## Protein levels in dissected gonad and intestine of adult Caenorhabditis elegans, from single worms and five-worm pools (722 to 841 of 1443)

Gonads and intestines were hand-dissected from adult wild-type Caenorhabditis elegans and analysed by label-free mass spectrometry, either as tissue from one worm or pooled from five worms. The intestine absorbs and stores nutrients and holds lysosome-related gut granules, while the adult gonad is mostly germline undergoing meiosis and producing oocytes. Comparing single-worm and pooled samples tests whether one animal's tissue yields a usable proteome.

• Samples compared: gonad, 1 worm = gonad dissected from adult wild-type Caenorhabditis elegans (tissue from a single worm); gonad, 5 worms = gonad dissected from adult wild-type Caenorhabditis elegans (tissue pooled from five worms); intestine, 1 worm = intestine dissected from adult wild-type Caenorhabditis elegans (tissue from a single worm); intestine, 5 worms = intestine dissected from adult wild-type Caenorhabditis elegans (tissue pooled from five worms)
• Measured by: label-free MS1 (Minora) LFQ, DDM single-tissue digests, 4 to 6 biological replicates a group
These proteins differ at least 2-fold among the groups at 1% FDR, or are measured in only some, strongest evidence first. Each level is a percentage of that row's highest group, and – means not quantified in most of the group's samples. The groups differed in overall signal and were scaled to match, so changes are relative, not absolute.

• nduf-5, NADH dehydrogenase [ubiquinone] iron-sulfur protein 5; gonad, 1 worm = 63, gonad, 5 worms = 12, intestine, 1 worm = 100, intestine, 5 worms = 99
• ogdh-1, 2-oxoglutarate dehydrogenase, mitochondrial; gonad, 1 worm = 26, gonad, 5 worms = 25, intestine, 1 worm = 96, intestine, 5 worms = 100
• C16C10.2, Probable U3 small nucleolar RNA-associated protein 11; gonad, 1 worm = 94, gonad, 5 worms = 100, intestine, 1 worm = –, intestine, 5 worms = 14
• mrpl-1, Mitochondrial Ribosomal Protein, Large; gonad, 1 worm = 52, gonad, 5 worms = 100, intestine, 1 worm = 12, intestine, 5 worms = 36
• alh-1, Aldedh domain-containing protein; gonad, 1 worm = 22, gonad, 5 worms = 19, intestine, 1 worm = 76, intestine, 5 worms = 100
• ret-1, Reticulon-like protein; gonad, 1 worm = 26, gonad, 5 worms = 28, intestine, 1 worm = 90, intestine, 5 worms = 100
• dpyd-1, Dihydropyrimidine dehydrogenase [NADP(+)]; gonad, 1 worm = 39, gonad, 5 worms = 16, intestine, 1 worm = 96, intestine, 5 worms = 100
• CELE_T25G3.3, 60S ribosomal export protein NMD3; gonad, 1 worm = 79, gonad, 5 worms = 100, intestine, 1 worm = 20, intestine, 5 worms = 46
• npp-4, Nuclear Pore complex Protein; gonad, 1 worm = 58, gonad, 5 worms = 100, intestine, 1 worm = –, intestine, 5 worms = 18
• ttc-37, TeTratriCopeptide repeat domain protein related; gonad, 1 worm = 14, gonad, 5 worms = 100, intestine, 1 worm = –, intestine, 5 worms = 14
• ostd-1, Dolichyl-diphosphooligosaccharide--protein glycosyltransferase subunit 2; gonad, 1 worm = 32, gonad, 5 worms = 27, intestine, 1 worm = 95, intestine, 5 worms = 100
• exl-1, Chloride intracellular channel exl-1; gonad, 1 worm = 12, gonad, 5 worms = 18, intestine, 1 worm = 100, intestine, 5 worms = 98
• dcap-1, mRNA-decapping enzyme 1; gonad, 1 worm = 48, gonad, 5 worms = 100, intestine, 1 worm = –, intestine, 5 worms = 11
• CELE_R02F2.9, RF_PROK_I domain-containing protein; gonad, 1 worm = 88, gonad, 5 worms = 100, intestine, 1 worm = 15, intestine, 5 worms = 18
• rbm-3.1, RRM domain-containing protein; gonad, 1 worm = 100, gonad, 5 worms = 92, intestine, 1 worm = 15, intestine, 5 worms = 21
• mrps-31, Small ribosomal subunit protein mS31; gonad, 1 worm = 100, gonad, 5 worms = 94, intestine, 1 worm = 22, intestine, 5 worms = 74
• mrps-23, Small ribosomal subunit protein mS23; gonad, 1 worm = 100, gonad, 5 worms = 76, intestine, 1 worm = 23, intestine, 5 worms = 48
• CELE_T05H10.1, Ubiquitin carboxyl-terminal hydrolase 47; gonad, 1 worm = 58, gonad, 5 worms = 100, intestine, 1 worm = 10, intestine, 5 worms = 10
• hsp-3, Heat shock 70 kDa protein C; gonad, 1 worm = 36, gonad, 5 worms = 32, intestine, 1 worm = 99, intestine, 5 worms = 100
• CELE_ZK418.5, BOS complex subunit TMEM147; gonad, 1 worm = 36, gonad, 5 worms = 14, intestine, 1 worm = 100, intestine, 5 worms = 53
• cct-3, T-complex protein 1 subunit gamma; gonad, 1 worm = 88, gonad, 5 worms = 100, intestine, 1 worm = 30, intestine, 5 worms = 34
• mtx-2, Metaxin-2 homolog; gonad, 1 worm = 18, gonad, 5 worms = 46, intestine, 1 worm = 68, intestine, 5 worms = 100
• CELE_T27E9.2, Cytochrome b-c1 complex subunit 6; gonad, 1 worm = 45, gonad, 5 worms = 23, intestine, 1 worm = 100, intestine, 5 worms = 77
• arf-1, ADP-ribosylation factor 1-like 2; gonad, 1 worm = 30, gonad, 5 worms = 30, intestine, 1 worm = 100, intestine, 5 worms = 82
• ubxn-1, UBX domain-containing protein 1; gonad, 1 worm = 22, gonad, 5 worms = 27, intestine, 1 worm = 100, intestine, 5 worms = 81
• did-2, Doa4-Independent Degradation, homologous to yeast Did2; gonad, 1 worm = 19, gonad, 5 worms = 21, intestine, 1 worm = 100, intestine, 5 worms = 41
• snr-4, Probable small nuclear ribonucleoprotein Sm D2; gonad, 1 worm = 100, gonad, 5 worms = 61, intestine, 1 worm = 27, intestine, 5 worms = 21
• F13E6.1, Uncharacterized protein F13E6.1; gonad, 1 worm = 19, gonad, 5 worms = 17, intestine, 1 worm = 88, intestine, 5 worms = 100
• pno-1, RNA-binding protein pno-1; gonad, 1 worm = 100, gonad, 5 worms = 83, intestine, 1 worm = –, intestine, 5 worms = 23
• enpl-1, Endoplasmin homolog; gonad, 1 worm = 25, gonad, 5 worms = 24, intestine, 1 worm = 100, intestine, 5 worms = 85
• CELE_R05D11.9, Sphingomyelin phosphodiesterase 4; gonad, 1 worm = 21, gonad, 5 worms = 100, intestine, 1 worm = –, intestine, 5 worms = 13
• repo-1, Matrin-type domain-containing protein; gonad, 1 worm = 100, gonad, 5 worms = 93, intestine, 1 worm = –, intestine, 5 worms = 19
• acs-1, Fatty Acid CoA Synthetase family; gonad, 1 worm = 37, gonad, 5 worms = 20, intestine, 1 worm = 100, intestine, 5 worms = 53
• CELE_F19B6.1, Uridine kinase; gonad, 1 worm = 80, gonad, 5 worms = 100, intestine, 1 worm = –, intestine, 5 worms = 22
• ndus-8, Probable NADH dehydrogenase [ubiquinone] iron-sulfur protein 8, mitochondrial; gonad, 1 worm = 21, gonad, 5 worms = 42, intestine, 1 worm = 100, intestine, 5 worms = 77
• cfim-1, Cleavage and polyadenylation specificity factor subunit 5; gonad, 1 worm = 100, gonad, 5 worms = 79, intestine, 1 worm = –, intestine, 5 worms = 16
• pccb-1, Propionyl Coenzyme A Carboxylase Beta subunit; gonad, 1 worm = 31, gonad, 5 worms = 21, intestine, 1 worm = 85, intestine, 5 worms = 100
• mrpl-47, Mitochondrial Ribosomal Protein, Large; gonad, 1 worm = 97, gonad, 5 worms = 100, intestine, 1 worm = 19, intestine, 5 worms = 49
• cct-1, T-complex protein 1 subunit alpha; gonad, 1 worm = 100, gonad, 5 worms = 91, intestine, 1 worm = 28, intestine, 5 worms = 36
• drh-3, Dicer Related Helicase; gonad, 1 worm = 14, gonad, 5 worms = 100, intestine, 1 worm = –, intestine, 5 worms = –
• cct-4, T-complex protein 1 subunit delta; gonad, 1 worm = 100, gonad, 5 worms = 100, intestine, 1 worm = 30, intestine, 5 worms = 39
• C14H10.3, Pyridoxal-dependent decarboxylase domain-containing protein 1; gonad, 1 worm = 10, gonad, 5 worms = 16, intestine, 1 worm = 100, intestine, 5 worms = 68
• cyn-5, Peptidyl-prolyl cis-trans isomerase 5; gonad, 1 worm = 37, gonad, 5 worms = 28, intestine, 1 worm = 99, intestine, 5 worms = 100
• hrpr-1, Heterogeneous nuclear RibonucleoProtein (HnRNP) R homolog; gonad, 1 worm = 100, gonad, 5 worms = 86, intestine, 1 worm = 31, intestine, 5 worms = 33
• cle-1, Endostatin domain-containing protein; gonad, 1 worm = 94, gonad, 5 worms = 100, intestine, 1 worm = –, intestine, 5 worms = 20
• pqn-52, Prion-like-(Q/N-rich)-domain-bearing protein; gonad, 1 worm = 34, gonad, 5 worms = 13, intestine, 1 worm = 100, intestine, 5 worms = 92
• crn-1, Flap endonuclease 1; gonad, 1 worm = 46, gonad, 5 worms = 100, intestine, 1 worm = –, intestine, 5 worms = 9
• rab-18, Ras-related protein Rab-18; gonad, 1 worm = –, gonad, 5 worms = 22, intestine, 1 worm = 67, intestine, 5 worms = 100
• spds-1, PABS domain-containing protein; gonad, 1 worm = 26, gonad, 5 worms = 15, intestine, 1 worm = 100, intestine, 5 worms = 20
• F10E9.4, Uncharacterized protein F10E9.4; gonad, 1 worm = 96, gonad, 5 worms = 100, intestine, 1 worm = –, intestine, 5 worms = 19
• CELE_T13F3.6, DUF19 domain-containing protein; gonad, 1 worm = 37, gonad, 5 worms = 12, intestine, 1 worm = 100, intestine, 5 worms = 21
• eif-6, Eukaryotic translation initiation factor 6; gonad, 1 worm = 100, gonad, 5 worms = 86, intestine, 1 worm = 31, intestine, 5 worms = 39
• mrpl-10, Mitochondrial Ribosomal Protein, Large; gonad, 1 worm = 86, gonad, 5 worms = 100, intestine, 1 worm = 17, intestine, 5 worms = 74
• CELE_F54C9.3, Ovule protein; gonad, 1 worm = 18, gonad, 5 worms = 15, intestine, 1 worm = 44, intestine, 5 worms = 100
• npp-3, Nuclear Pore complex Protein; gonad, 1 worm = 43, gonad, 5 worms = 100, intestine, 1 worm = –, intestine, 5 worms = 9
• T27F2.1, Uncharacterized protein T27F2.1; gonad, 1 worm = 95, gonad, 5 worms = 100, intestine, 1 worm = –, intestine, 5 worms = 19
• T13F2.2, Putative RNA polymerase II transcriptional coactivator; gonad, 1 worm = 72, gonad, 5 worms = 100, intestine, 1 worm = 18, intestine, 5 worms = 34
• mrpl-22, 39S ribosomal protein L22, mitochondrial; gonad, 1 worm = 68, gonad, 5 worms = 100, intestine, 1 worm = 22, intestine, 5 worms = 72
• strl-1, Steroidogenic acute regulatory-like protein 1; gonad, 1 worm = 23, gonad, 5 worms = 15, intestine, 1 worm = 100, intestine, 5 worms = 35
• mrps-15, Small ribosomal subunit protein uS15m; gonad, 1 worm = 93, gonad, 5 worms = 100, intestine, 1 worm = 20, intestine, 5 worms = 59
• klp-7, Kinesin-like protein; gonad, 1 worm = 30, gonad, 5 worms = 100, intestine, 1 worm = –, intestine, 5 worms = 14
• coq-6, Ubiquinone biosynthesis monooxygenase COQ6, mitochondrial; gonad, 1 worm = 9, gonad, 5 worms = 25, intestine, 1 worm = 71, intestine, 5 worms = 100
• 2O16, 2O16; gonad, 1 worm = 91, gonad, 5 worms = 100, intestine, 1 worm = 18, intestine, 5 worms = 44
• cyn-12, Peptidyl-prolyl cis-trans isomerase; gonad, 1 worm = 99, gonad, 5 worms = 100, intestine, 1 worm = 18, intestine, 5 worms = 23
• tsn-1, Staphylococcal nuclease domain-containing protein; gonad, 1 worm = 34, gonad, 5 worms = 33, intestine, 1 worm = 92, intestine, 5 worms = 100
• mrpl-13, Mitochondrial Ribosomal Protein, Large; gonad, 1 worm = 100, gonad, 5 worms = 88, intestine, 1 worm = 20, intestine, 5 worms = 77
• unc-108, Ras-related protein Rab-2; gonad, 1 worm = 20, gonad, 5 worms = 16, intestine, 1 worm = 100, intestine, 5 worms = 76
• sao-1, Suppressor of aph-1; gonad, 1 worm = 41, gonad, 5 worms = 100, intestine, 1 worm = 11, intestine, 5 worms = 16
• cyn-10, Peptidyl-prolyl cis-trans isomerase 10; gonad, 1 worm = 65, gonad, 5 worms = 100, intestine, 1 worm = 38, intestine, 5 worms = 18
• lbp-7, Fatty acid-binding protein homolog 7; gonad, 1 worm = 27, gonad, 5 worms = 13, intestine, 1 worm = 100, intestine, 5 worms = 31
• cey-1, CSD domain-containing protein; gonad, 1 worm = 100, gonad, 5 worms = 81, intestine, 1 worm = 28, intestine, 5 worms = 30
• nex-2, Annexin; gonad, 1 worm = –, gonad, 5 worms = 11, intestine, 1 worm = 43, intestine, 5 worms = 100
• abhd-11.2, AB hydrolase-1 domain-containing protein; gonad, 1 worm = –, gonad, 5 worms = 12, intestine, 1 worm = 46, intestine, 5 worms = 100
• exos-2, Exosome complex component RRP4 homolog; gonad, 1 worm = 100, gonad, 5 worms = 98, intestine, 1 worm = 13, intestine, 5 worms = 50
• sel-9, Suppressor/enhancer of lin-12 protein 9; gonad, 1 worm = 25, gonad, 5 worms = 28, intestine, 1 worm = 100, intestine, 5 worms = 87
• CELE_D2030.3, Fanconi anemia group I protein; gonad, 1 worm = 100, gonad, 5 worms = 90, intestine, 1 worm = –, intestine, 5 worms = 19
• cytb-5.2, Cytochrome b5 heme-binding domain-containing protein; gonad, 1 worm = 33, gonad, 5 worms = 30, intestine, 1 worm = 87, intestine, 5 worms = 100
• cox-5b, Cytochrome OXidase assembly protein; gonad, 1 worm = 23, gonad, 5 worms = 36, intestine, 1 worm = 74, intestine, 5 worms = 100
• hxk-2, Phosphotransferase; gonad, 1 worm = –, gonad, 5 worms = 10, intestine, 1 worm = 76, intestine, 5 worms = 100
• CELE_T02H6.1, WD_REPEATS_REGION domain-containing protein; gonad, 1 worm = 100, gonad, 5 worms = 88, intestine, 1 worm = –, intestine, 5 worms = 31
• tag-267, Major sperm protein; gonad, 1 worm = 100, gonad, 5 worms = 91, intestine, 1 worm = –, intestine, 5 worms = 19
• snr-3, Probable small nuclear ribonucleoprotein Sm D1; gonad, 1 worm = 100, gonad, 5 worms = 95, intestine, 1 worm = 27, intestine, 5 worms = 35
• dhs-6, SCP2 domain-containing protein; gonad, 1 worm = 31, gonad, 5 worms = 31, intestine, 1 worm = 100, intestine, 5 worms = 81
• xrn-2, 5'-3' exoribonuclease 2 homolog; gonad, 1 worm = 23, gonad, 5 worms = 100, intestine, 1 worm = 13, intestine, 5 worms = 15
• hmg-1.1, HMG box domain-containing protein; gonad, 1 worm = 98, gonad, 5 worms = 100, intestine, 1 worm = 30, intestine, 5 worms = 50
• cts-1, Probable citrate synthase, mitochondrial; gonad, 1 worm = 34, gonad, 5 worms = 29, intestine, 1 worm = 86, intestine, 5 worms = 100
• pdi-3, Protein disulfide-isomerase; gonad, 1 worm = 33, gonad, 5 worms = 28, intestine, 1 worm = 100, intestine, 5 worms = 87
• nsf-1, Vesicle-fusing ATPase; gonad, 1 worm = 17, gonad, 5 worms = 45, intestine, 1 worm = 63, intestine, 5 worms = 100
• ucr-1, Cytochrome b-c1 complex subunit 1, mitochondrial; gonad, 1 worm = 31, gonad, 5 worms = 33, intestine, 1 worm = 86, intestine, 5 worms = 100
• mrpl-19, Large ribosomal subunit protein bL19m; gonad, 1 worm = 100, gonad, 5 worms = 96, intestine, 1 worm = 24, intestine, 5 worms = 59
• atp-2, ATP synthase subunit beta, mitochondrial; gonad, 1 worm = 38, gonad, 5 worms = 32, intestine, 1 worm = 93, intestine, 5 worms = 100
• CELE_H21P03.2, Non-structural maintenance of chromosomes element 4; gonad, 1 worm = 16, gonad, 5 worms = 100, intestine, 1 worm = –, intestine, 5 worms = –
• mccc-1, MethylCrotonoyl-Coenzyme A Carboxylase (Alpha); gonad, 1 worm = 33, gonad, 5 worms = 30, intestine, 1 worm = 98, intestine, 5 worms = 100
• cchl-1, Probable holocytochrome-c-type synthase; gonad, 1 worm = 92, gonad, 5 worms = 100, intestine, 1 worm = 13, intestine, 5 worms = 62
• lsm-7, Sm domain-containing protein; gonad, 1 worm = 77, gonad, 5 worms = 100, intestine, 1 worm = 20, intestine, 5 worms = 38
• yif-1, Protein YIF1; gonad, 1 worm = –, gonad, 5 worms = 9, intestine, 1 worm = 40, intestine, 5 worms = 100
• lpd-2, LiPid Depleted; gonad, 1 worm = 74, gonad, 5 worms = 100, intestine, 1 worm = –, intestine, 5 worms = 10
• cyn-13, Peptidyl-prolyl cis-trans isomerase E; gonad, 1 worm = 100, gonad, 5 worms = 87, intestine, 1 worm = –, intestine, 5 worms = 15
• ruvb-1, RuvB-like 1; gonad, 1 worm = 88, gonad, 5 worms = 100, intestine, 1 worm = 17, intestine, 5 worms = 25
• mrps-22, Mitochondrial Ribosomal Protein, Small; gonad, 1 worm = 99, gonad, 5 worms = 100, intestine, 1 worm = 22, intestine, 5 worms = 53
• gly-3, Polypeptide N-acetylgalactosaminyltransferase 3; gonad, 1 worm = 19, gonad, 5 worms = 100, intestine, 1 worm = –, intestine, 5 worms = –
• mrpl-16, 39S ribosomal protein L16, mitochondrial; gonad, 1 worm = 100, gonad, 5 worms = 68, intestine, 1 worm = 16, intestine, 5 worms = 86
• cyn-11, Peptidyl-prolyl cis-trans isomerase 11; gonad, 1 worm = 100, gonad, 5 worms = 82, intestine, 1 worm = –, intestine, 5 worms = 19
• mrp-7, Multidrug resistance protein mrp-7; gonad, 1 worm = 14, gonad, 5 worms = 60, intestine, 1 worm = –, intestine, 5 worms = 100
• C35D10.6, Aldo_ket_red domain-containing protein; gonad, 1 worm = 65, gonad, 5 worms = 100, intestine, 1 worm = –, intestine, 5 worms = 15
• uaf-1, Splicing factor U2AF 65 kDa subunit; gonad, 1 worm = 100, gonad, 5 worms = 90, intestine, 1 worm = 28, intestine, 5 worms = 43
• mppb-1, Mitochondrial-processing peptidase subunit beta; gonad, 1 worm = 74, gonad, 5 worms = 100, intestine, 1 worm = 17, intestine, 5 worms = 61
• got-2.1, Aspartate aminotransferase; gonad, 1 worm = 92, gonad, 5 worms = 100, intestine, 1 worm = 18, intestine, 5 worms = 21
• CELE_Y47G6A.5, Tyrosine-protein kinase; gonad, 1 worm = –, gonad, 5 worms = –, intestine, 1 worm = 12, intestine, 5 worms = 100
• CELE_F52B5.3, RNA helicase; gonad, 1 worm = 14, gonad, 5 worms = 100, intestine, 1 worm = –, intestine, 5 worms = –
• sec-31, WD_REPEATS_REGION domain-containing protein; gonad, 1 worm = 47, gonad, 5 worms = 100, intestine, 1 worm = –, intestine, 5 worms = 10
• mek-5, KH domain-containing protein; gonad, 1 worm = 100, gonad, 5 worms = 75, intestine, 1 worm = 26, intestine, 5 worms = 36
• lec-6, Galectin; gonad, 1 worm = 100, gonad, 5 worms = 23, intestine, 1 worm = 85, intestine, 5 worms = 40
• kdp-1, KASH (Klarsicht/ANC-1/Syne Homology) Domain Protein; gonad, 1 worm = 33, gonad, 5 worms = 30, intestine, 1 worm = 100, intestine, 5 worms = 90
• glrx-22, Glutaredoxin domain-containing protein; gonad, 1 worm = 33, gonad, 5 worms = 20, intestine, 1 worm = 100, intestine, 5 worms = 69
• hel-1, Spliceosome RNA helicase DDX39B homolog; gonad, 1 worm = 100, gonad, 5 worms = 78, intestine, 1 worm = 29, intestine, 5 worms = 39
• ribo-1, Dolichyl-diphosphooligosaccharide--protein glycosyltransferase subunit 1; gonad, 1 worm = 35, gonad, 5 worms = 32, intestine, 1 worm = 94, intestine, 5 worms = 100
• C33F10.14, Semialdhyde_dh domain-containing protein; gonad, 1 worm = 15, gonad, 5 worms = 62, intestine, 1 worm = 72, intestine, 5 worms = 100
• mrps-18C, Large ribosomal subunit protein uL3m; gonad, 1 worm = 99, gonad, 5 worms = 100, intestine, 1 worm = 24, intestine, 5 worms = 45
• mrps-21, Mitochondrial Ribosomal Protein, Small; gonad, 1 worm = 77, gonad, 5 worms = 100, intestine, 1 worm = 14, intestine, 5 worms = 49